**Midgut proteome of adult female Ixodes ricinus ticks from unfed state through blood feeding and after detachment (rows 1–155 of 622)**

Hard ticks such as Ixodes ricinus, the European vector of Lyme disease and tick-borne encephalitis, feed on a single host for many days. They digest the blood meal slowly, inside the cells lining the midgut, and continue digesting for days after dropping off the host. Midguts were dissected and washed from unfed adult females, from females after 1, 3 and 5 days of feeding, from fully engorged females, and from females 4, 6 and 11 days after detachment, to follow how the gut proteome changes over this cycle.

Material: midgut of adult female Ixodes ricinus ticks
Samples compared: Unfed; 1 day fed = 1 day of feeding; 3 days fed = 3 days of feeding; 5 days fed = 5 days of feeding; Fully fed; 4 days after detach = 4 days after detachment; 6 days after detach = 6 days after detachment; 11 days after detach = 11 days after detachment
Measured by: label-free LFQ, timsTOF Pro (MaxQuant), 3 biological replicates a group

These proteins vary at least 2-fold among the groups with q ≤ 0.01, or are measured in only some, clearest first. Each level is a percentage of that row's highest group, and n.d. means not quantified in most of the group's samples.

| Id | Name | Unfed | 1 day fed | 3 days fed | 5 days fed | Fully fed | 4 days after detach | 6 days after detach | 11 days after detach |
| --- | --- | --- | --- | --- | --- | --- | --- | --- | --- |
| A0A131XX37 | Putative peritrophic membrane chitin binding protein | <1 | 58 | 92 | 100 | 11 | 8 | 6 | 5 |
| V5H5D1 | Putative secreted protein | <1 | <1 | <1 | 4 | 55 | 83 | 100 | 19 |
| A0A0K8RJV4 | Protein disulfide-isomerase | 3 | 4 | 8 | 16 | 36 | 57 | 45 | 100 |
| V5HFF9 | Putative heat shock protein | 10 | 2 | 5 | 19 | 100 | 82 | 83 | 97 |
| A0A131XT52 | putative peritrophic membrane chitin binding protein | n.d. | 75 | 96 | 100 | 50 | 4 | 2 | 3 |
| A0A131Y8I5 | putative ml domain protein, partial | n.d. | 2 | 46 | 94 | 100 | 64 | 34 | 11 |
| A0A147BKD0 | Putative vitellogenin 2 | n.d. | n.d. | n.d. | n.d. | 3 | 58 | 68 | 100 |
| V5ID45 | Putative conserved secreted protein | 100 | 29 | 2 | 1 | n.d. | 4 | 13 | 40 |
| V5GZ45 | Putative heparan sulfate proteoglycan 2 | 86 | 83 | 100 | 59 | 3 | 5 | 6 | 16 |
| A0A0K8R3E7 | Putative myosin essential light chain ef-hand protein superfamily | 14 | 4 | 7 | 53 | 100 | 92 | 49 | 77 |
| A0A147BG64 | Conserved secreted protein precursor | n.d. | n.d. | 2 | <1 | 46 | 90 | 100 | 8 |
| A0A147BVM6 | putative sodium/potassium-transporting atpase subunit alpha, partial | 100 | 72 | 32 | 15 | 5 | 6 | 1 | 9 |
| A0A0K8RB95 | putative acetyl-coa hydrolase | 100 | 33 | 2 | 4 | n.d. | n.d. | n.d. | 4 |
| V5H3J1 | Putative secreted protein | 100 | 80 | 26 | 32 | 7 | 5 | 4 | 24 |
| V5IES6 | Putative peritrophic membrane chitin binding protein | 5 | 100 | 85 | 46 | 11 | 10 | 15 | 6 |
| A0A0K8RGC6 | Peptidylprolyl isomerase | n.d. | n.d. | 2 | 14 | 50 | 100 | 83 | 98 |
| seqSigP-949932 | putative mucin - signalP detected | n.d. | 66 | 100 | 21 | 20 | 9 | 9 | 2 |
| V5HKG8 | Putative cysteine s-methyltransferase | 100 | 38 | 2 | n.d. | n.d. | 6 | 11 | 69 |
| A0A090XC04 | Coiled-coil tumor protein d52 | 15 | n.d. | 5 | 33 | 60 | 93 | 100 | 87 |
| A0A090XDF4 | Putative glycine-rich secreted protein 95 | 13 | 8 | 9 | 6 | 59 | 71 | 100 | 27 |
| A0A0K8RCB1 | 2-phospho-D-glycerate hydro-lyase | 100 | 60 | 40 | 18 | 6 | 6 | 11 | 21 |
| V5HCH2 | Putative cell-matrix adhesion | 100 | 47 | 13 | 7 | 2 | n.d. | n.d. | 11 |
| A0A0K8RNH6 | 60S ribosomal protein L29 | 2 | 7 | 9 | 7 | 35 | 58 | 100 | 16 |
| A0A131XX60 | putative microtubule-actin cross-linking factor 1 isoform x9, partial | 100 | 21 | 45 | 72 | 15 | 6 | 7 | 43 |
| A0A131XVM5 | putative dihydroorotase | 100 | 39 | 26 | 14 | 6 | n.d. | n.d. | 5 |
| A0A0K8R8N9 | Heat shock protein 83 | 50 | 100 | 85 | 94 | 17 | 9 | 2 | 14 |
| A0A0K8RDN7 | Putative differentiation-related protein | 100 | 45 | 18 | 4 | 15 | 10 | n.d. | n.d. |
| A0A131XZA4 | putative talin, partial | 100 | 55 | 59 | 36 | n.d. | 6 | 7 | 25 |
| V5ICC8 | Beta-N-acetylhexosaminidase | 100 | 51 | 10 | 2 | n.d. | n.d. | n.d. | n.d. |
| Irseq_1021504 | putative ribosomal protein l8 | 28 | 67 | 80 | 28 | 5 | 59 | 100 | 27 |
| V5HNL3 | Microtubule-associated protein Jupiter | n.d. | n.d. | n.d. | 6 | 59 | 100 | 87 | 69 |
| A0A0K8RLN9 | Putative secreted protein | n.d. | n.d. | 5 | 8 | 44 | 78 | 100 | 92 |
| seqSigP-679460 | putative protein - signalP detected | 100 | 60 | 81 | 74 | 10 | n.d. | 7 | 4 |
| A0A090X9D1 | Putative secreted protein | 100 | n.d. | 3 | n.d. | n.d. | n.d. | n.d. | n.d. |
| V5IFH4 | Putative heat shock protein 105 kDa | 47 | 100 | 88 | 86 | 19 | 13 | 9 | 18 |
| A0A0K8RIT3 | ATP synthase F1 subunit epsilon | 8 | 7 | 7 | 42 | 100 | 86 | 37 | 57 |
| V5HQC5 | Putative vigilin | 8 | 20 | 33 | 50 | 27 | 65 | 64 | 100 |
| V5I497 | ATP-citrate synthase | 7 | 17 | 95 | 100 | n.d. | n.d. | 2 | 16 |
| A0A6B0UYS0 | putative multiple coagulation factor deficiency 2-like protein - signalP detected | n.d. | 8 | 23 | 20 | 51 | 100 | 66 | 53 |
| V5H088 | Putative sulfotransferase | 100 | 33 | 8 | 4 | n.d. | n.d. | n.d. | n.d. |
| A0A0K8RJ68 | Putative medium-chain acyl-coa dehydrogenase | 100 | 72 | 34 | 14 | 3 | 6 | n.d. | 8 |
| A0A0K8RH49 | Putative cuticle protein | 100 | 32 | 7 | 2 | n.d. | n.d. | n.d. | n.d. |
| A0A0K8RCM1 | putative sorting nexin snx6/tfaf2 | 28 | 30 | 61 | 100 | 26 | n.d. | 6 | 48 |
| A0A2L1FDS6 | Calreticulin | 8 | 26 | 32 | 82 | 87 | 96 | 72 | 100 |
| A0A147BMG4 | Putative antigen b membrane protein | 23 | 60 | 100 | 61 | 17 | 7 | n.d. | 35 |
| A0A131XZG4 | putative rho guanine nucleotide exchange factor cdep | 100 | 15 | 9 | 7 | n.d. | 7 | 14 | 6 |
| Fer | Ferritin | 100 | 44 | 8 | 18 | 21 | 27 | 32 | 45 |
| V5IC75 | Putative reticulocalbin calumenin dna supercoiling factor | 6 | 8 | 21 | 63 | 100 | 96 | 68 | 29 |
| A0A131Y081 | putative chaperonin complex component tcp-1 theta subunit cct8 | 53 | 71 | 89 | 100 | 9 | 10 | 7 | 17 |
| A0A0K8RIY6 | Putative ciboulot | 28 | 7 | 12 | 62 | 100 | 91 | 91 | 77 |
| V5HJI0 | Putative myosin regulatory light chain ef-hand protein superfamily | 9 | n.d. | 10 | 49 | 91 | 55 | 64 | 100 |
| A0A6B0VFB5 | Putative ca2+-binding actin-bundling protein | 100 | 61 | 43 | 40 | 13 | 12 | 21 | 32 |
| A0A0K8RHR7 | putative chaperonin complex component tcp-1 gamma subunit cct3 | 64 | 96 | 100 | 99 | 28 | 16 | 8 | 35 |
| V5H217 | Beta-hexosaminidase | 12 | 8 | 100 | 93 | 44 | 19 | 18 | 43 |
| Irseq_770115 | putative na+/h+ exchange regulatory cofactor nhe-rf1 - 48 OH-glycosylation sites - 48 NetOglyc sites | 77 | 77 | 100 | 85 | 30 | 21 | 22 | 11 |
| A0A0K8R783 | Electron transfer flavoprotein subunit beta | 100 | 86 | 63 | 49 | 15 | 9 | 17 | 27 |
| A0A131XWC5 | putative eukaryotic translation initiation factor 4 gamma, partial | 27 | 12 | 23 | 48 | 100 | 78 | 62 | 57 |
| V5HE67 | 3-oxoacyl-[acyl-carrier-protein] reductase | n.d. | 4 | 91 | 100 | 18 | 8 | 7 | 22 |
| A0A0K8R9X6 | putative degradation arginine-rich protein for mis-folding - signalP detected | 8 | 45 | 52 | 83 | 65 | 69 | 100 | 61 |
| A0A0K8RHF0 | putative proteasome alpha type 5 | 100 | 37 | 49 | 32 | 7 | 11 | 17 | 28 |
| Irseq_1027470 | putative selenoprotein m | 17 | n.d. | 8 | 22 | 62 | 67 | 74 | 100 |
| A0A131Y200 | putative 40s ribosomal protein s18 | 8 | 19 | 44 | 100 | 55 | 57 | 36 | 72 |
| Irseq_748685 | putative transketolase | 100 | 44 | 17 | 34 | 13 | 9 | 5 | 26 |
| V5IJL8 | Putative secreted protein | 9 | 7 | 46 | 67 | 29 | 47 | 41 | 100 |
| A0A0K8RL95 | putative 60s ribosomal protein l14 | 9 | 34 | 100 | 6 | n.d. | n.d. | n.d. | 13 |
| A0A0K8RFJ9 | 40S ribosomal protein S6 | 26 | 68 | 94 | 39 | 10 | 64 | 100 | 52 |
| V5ICX2 | Putative nidogen | 100 | 72 | 26 | 16 | n.d. | 5 | 6 | 26 |
| V5HKX7 | Putative death-associated protein 1 | 34 | 13 | 12 | 14 | 45 | 99 | 100 | 35 |
| A0A0K8RHD9 | Putative pgfg repeat protein | 11 | n.d. | 11 | 10 | 36 | 84 | 100 | 42 |
| A0A131XX88 | putative ribosomal protein l19, partial | 8 | 64 | 92 | 18 | n.d. | n.d. | 100 | 34 |
| V5GJA3 | Putative peritrophic membrane chitin binding protein | n.d. | 51 | 100 | 85 | 24 | 14 | 12 | 9 |
| A0A131XP47 | putative catalase pediculus us corporis catalase | 100 | 50 | 10 | 14 | 32 | 29 | 26 | 80 |
| A0A0K8REA0 | Putative cathepsin l-like cysteine proteinase b | 53 | 100 | 90 | 37 | 24 | 17 | 27 | 40 |
| A0A131Y7V1 | Putative ribosomal protein l22 | 12 | 26 | 29 | 43 | 28 | 76 | 100 | 56 |
| A0A147BW46 | Putative salivary kunitz domain protein | 100 | 57 | 8 | n.d. | n.d. | n.d. | n.d. | 4 |
| V5H1R2 | putative aminomethyl transferase | 100 | 57 | 43 | 36 | 7 | 20 | 20 | 30 |
| V5ICT5 | Putative conserved secreted protein | 17 | 54 | 100 | 90 | 10 | n.d. | n.d. | n.d. |
| A0A147BI21 | putative cysteine proteinase - signalP detected | 100 | 68 | 23 | 26 | 8 | 9 | 9 | 34 |
| A0A131XVD3 | putative m20 domain-containing peptidase | 100 | 57 | 28 | 9 | n.d. | n.d. | n.d. | 34 |
| A0A131XWC4 | putative vesicle coat protein clathrin light chain | 14 | 28 | 38 | 59 | 100 | 70 | 58 | 59 |
| V5HYT0 | Putative upheld | 29 | 14 | 24 | 55 | 100 | 63 | 74 | 44 |
| V5HC09 | Protein CDV3 homolog | 15 | n.d. | 13 | 22 | 61 | 100 | 82 | 30 |
| A0A147BGZ2 | Putative deoxyribonuclease ii | n.d. | 13 | 93 | 100 | 74 | 37 | 23 | 9 |
| A0A131XNV2 | putative cytosol aminopeptidase, partial | 19 | 11 | 14 | 14 | 54 | 100 | 44 | 82 |
| V5H1Y6 | putative thioredoxin/protein disulfide isomerase - signalP detected | 16 | 68 | 100 | 76 | 31 | 34 | 31 | 43 |
| A0A0K8R4R6 | Isocitrate dehydrogenase | 14 | n.d. | n.d. | 7 | 10 | 18 | 15 | 100 |
| A0A0K8R6Z2 | Putative enoyl-coa hydratase/isomerase | 100 | 27 | 18 | 10 | n.d. | n.d. | n.d. | 18 |
| A0A0K8RNX9 | Putative ml domain protein | n.d. | 8 | 88 | 100 | 66 | 81 | 58 | 9 |
| V5HSL5 | Possible Anaplasma contaminant | 64 | 100 | 77 | 45 | 16 | 17 | 50 | 11 |
| A0A131XWM5 | putative 3-ketoacyl-coa thiolase mitochondrial | 100 | 44 | 28 | 33 | 10 | n.d. | n.d. | 18 |
| V5I1U7 | Putative tropomyosin | 30 | 22 | 18 | 36 | 100 | 88 | 77 | 62 |
| A0A131XNF3 | putative mitochondrial processing peptidase | 100 | 76 | 64 | 40 | 17 | 20 | 21 | 28 |
| A0A131Y0A6 | putative nadh-ubiquinone oxidoreductase ndufs1/75 kda subunit | 96 | 92 | 100 | 26 | 8 | 20 | 26 | 30 |
| A0A131YBS6 | putative myosin alkali light chain protein | 24 | 17 | 23 | 63 | 100 | 76 | 69 | 67 |
| V5H3Q0 | Uncharacterized protein | 100 | 61 | 18 | 11 | 9 | 25 | 37 | n.d. |
| A0A0K8RE06 | 60S acidic ribosomal protein P2 | 16 | 18 | 19 | 56 | 79 | 100 | 71 | 80 |
| V5HWR0 | Putative adp-ribosylation factor gtpase-activating protein 3 | 18 | n.d. | 21 | 20 | 55 | 80 | 100 | 59 |
| V5HFM3 | Putative mucin-2-like protein | 44 | n.d. | 9 | 69 | 100 | 55 | 28 | 72 |
| V5HS41 | putative tropomyosin | 27 | 16 | 18 | 52 | 100 | 68 | 42 | 53 |
| A0A0K8R6V0 | Putative nucleic acid-binding protein | 32 | 12 | 16 | 12 | 69 | 100 | 76 | 41 |
| Irseq_628994 | putative 3-ketoacyl-coa thiolase | 100 | 47 | 12 | 26 | n.d. | n.d. | n.d. | 7 |
| A0A131Y681 | Putative casein kinase substrate phosphoprotein pp28 | 21 | n.d. | 11 | 37 | n.d. | 56 | 100 | 64 |
| A0A0K8RGE6 | Putative conserved secreted protein | 14 | 23 | 48 | 90 | 100 | 65 | 63 | 58 |
| A0A0K8RAF0 | Putative er protein with keel retention signal | 4 | 36 | 43 | 38 | 64 | 94 | 100 | 31 |
| A0A131Y2I7 | putative phosphoribosylformylglycinamidine synthase | 100 | 69 | 62 | 49 | 12 | 13 | 13 | 55 |
| A0A0K8RE52 | Transaldolase | 11 | n.d. | 6 | 22 | 19 | 16 | 12 | 100 |
| Irseq_1001926 | Conserved secreted protein precursor | 100 | 29 | 19 | 18 | n.d. | 24 | 17 | 13 |
| A0A131Y8R2 | putative neural cell adhesion molecule l1, partial | 100 | 45 | n.d. | 9 | n.d. | n.d. | n.d. | n.d. |
| A0A0K8RKN6 | Putative hydroxyacylglutathione hydrolase | 100 | 52 | 29 | 18 | n.d. | 20 | 20 | 22 |
| V5IF86 | Putative conserved secreted protein | n.d. | n.d. | 10 | 58 | 100 | 50 | 33 | 83 |
| A0A0K8RBZ0 | Putative secreted protein | 36 | 25 | 11 | 48 | 96 | 61 | 46 | 100 |
| V5HBZ0 | putative rna polymerase ii proteinral transcription factor btf3 | 21 | 20 | 21 | 56 | 100 | 91 | 86 | 44 |
| A0A0K8RKW5 | 60S ribosomal protein L13 | 16 | 62 | 100 | 27 | n.d. | 12 | 54 | 19 |
| A0A0K8R8C3 | Putative 60s ribosomal protein l23 | 20 | 35 | 36 | 49 | 18 | 80 | 100 | 50 |
| V5HUB8 | putative 40s ribosomal protein s28 | 14 | 17 | 23 | 14 | 68 | 58 | 100 | n.d. |
| A0A0K8RCH0 | Putative cytochrome c | 33 | 100 | 46 | 22 | 29 | 21 | 19 | 22 |
| A0A131Y0I2 | putative nuclear envelope protein lamin | 100 | 50 | 23 | 40 | 13 | n.d. | 14 | 16 |
| V5HWH3 | Putative glutathione s-transferase | 5 | n.d. | 6 | 28 | 26 | 34 | n.d. | 100 |
| A0A0K8REE7 | 60S acidic ribosomal protein P0 | 15 | 8 | 12 | 44 | 42 | 57 | 14 | 100 |
| A0A131Y077 | putative alcohol dehydrogenase class iii | 100 | 69 | 55 | 10 | 11 | 17 | 25 | 31 |
| V5IJN1 | Putative hydrolytic enzyme of the alpha/beta hydrolase fold | 18 | 19 | 97 | 100 | 47 | 16 | 19 | 51 |
| A0A0K8RKF6 | 40S ribosomal protein S3a | 31 | 62 | 100 | 70 | 9 | 32 | 36 | 68 |
| A0A131Y9S6 | putative programmed cell death protein | 19 | n.d. | n.d. | 13 | 67 | 100 | 83 | 40 |
| A0A0K8R9L3 | putative 60s ribosomal protein l24 | 26 | 79 | 100 | 16 | n.d. | n.d. | 45 | 20 |
| A0A131Y4A5 | putative laminin - signalP detected | 100 | 82 | 24 | 30 | 8 | 13 | 38 | 68 |
| A0A6B0VGH0 | putative succinate dehydrogenase flavoprotein subunit, partial | 64 | 73 | 90 | 86 | 18 | 14 | 26 | 100 |
| V5HAY7 | Putative serine protease-like protein | 98 | 16 | 18 | 39 | 100 | 75 | 45 | 58 |
| V5I4I8 | Putative ubiquilin-4 danio rerio ataxin-1 ubiquitin-like protein | 29 | 20 | 26 | 24 | 66 | 100 | 81 | 59 |
| A0A131Y3C1 | putative 40s ribosomal protein s11 | 14 | 48 | 100 | 51 | 32 | 29 | 13 | 25 |
| A0A131YA81 | Protein FAM136A | 18 | 16 | 30 | 19 | 61 | 100 | 89 | 35 |
| A0A6B0UP22 | putative mitochondrial f1f0-atp synthase subunit cf6 coupling factor 6 | 23 | 21 | 22 | 44 | 88 | 100 | 73 | 56 |
| V5ICQ8 | Putative substrate adhesion-dependent cell spreading | 100 | 60 | 31 | 38 | 14 | 31 | 59 | 77 |
| Irseq_1009453 | putative epidermal growth factor receptor kinase substrate | 20 | 32 | 45 | 100 | 14 | n.d. | 9 | n.d. |
| A0A0K8REQ9 | Putative calmodulin | 25 | n.d. | 21 | 53 | 100 | 71 | 69 | 52 |
| A0A147BUC1 | Ribose-5-phosphate isomerase | 100 | 38 | 28 | 9 | n.d. | n.d. | 15 | 31 |
| V5IFH0 | putative xin actin-binding repeat-containing protein 2 | 10 | 24 | 47 | 83 | 100 | 25 | 16 | 29 |
| A0A0K8RFN3 | Prohibitin | 100 | 100 | 87 | 42 | 24 | 27 | 24 | 27 |
| V5GM17 | Putative secreted protein | 100 | 20 | 11 | 24 | n.d. | n.d. | n.d. | n.d. |
| V5HM32 | Putative secreted protein | 18 | 33 | 35 | 37 | 100 | 79 | 50 | 23 |
| A0A131Y5V6 | putative cystatin type 1 | 30 | 24 | 30 | 24 | 17 | 26 | 38 | 100 |
| seqSigP-1056263 | putative glycosyl hydrolase - probable fragment - signalP detected | 12 | 8 | 9 | 18 | 10 | 11 | 19 | 100 |
| A0A0K8R8D1 | Eukaryotic translation initiation factor 3 subunit J | 24 | n.d. | 20 | 41 | 100 | 98 | 57 | 66 |
| V5HPS8 | Putative actin-binding lim zn-finger protein limatin involved in axon guidance | 100 | 25 | 14 | 18 | n.d. | n.d. | 22 | 17 |
| V5H0Y7 | putative cystatin-2 precursor, partial | 100 | n.d. | n.d. | n.d. | n.d. | 7 | 52 | 45 |
| A0A131XWH3 | putative beta tubulin | 100 | 76 | 67 | 15 | 25 | 16 | 23 | 18 |
| A0A6B0VF91 | Putative transcription factor nfat subunit nf90 | 62 | 100 | 80 | 66 | 56 | 34 | 38 | 24 |
| V5HNL0 | Conserved secreted protein precursor | 100 | 74 | 16 | 16 | 15 | 51 | 34 | 18 |
| Irseq_528158 | putative prefoldin subunit 6 - 2 predicted membrane helices | n.d. | n.d. | 17 | 70 | 100 | 89 | 85 | 51 |
| A0A131XZW1 | putative malate dehydrogenase | 100 | 81 | 64 | 38 | 17 | 24 | 21 | 37 |
| A0A6B0VB81 | Putative acetyl-coa acetyltransferase | 100 | 93 | 96 | 48 | 21 | 21 | 52 | 39 |
| V5GYW2 | Putative 60s ribosomal protein | 13 | 22 | 26 | 19 | n.d. | 66 | 100 | 24 |
| A0A131Y743 | putative secreted protein | 64 | 100 | 48 | 17 | 64 | n.d. | 40 | 26 |
| A0A0K8RHV4 | Putative microplusin | 87 | 100 | 21 | 28 | 60 | 48 | 44 | 8 |
| A0A090X7R7 | putative succinyl-coa synthetase alpha subunit | 100 | 88 | 74 | 40 | 34 | 21 | 43 | 34 |
| A0A131Y217 | putative matricellular protein osteonectin/sparc/bm-40 | n.d. | n.d. | 14 | 100 | 27 | 14 | 14 | 8 |

Putative peritrophic membrane chitin-binding proteins rise sharply during the first days of feeding and fall back at repletion and after detachment, which fits the formation of a peritrophic matrix around the incoming blood meal. Vitellogenin 2 is barely seen in engorged ticks but climbs after detachment, peaking at 11 days, which matches the onset of egg yolk production once feeding ends. Fed midguts may still hold traces of the host blood meal despite washing.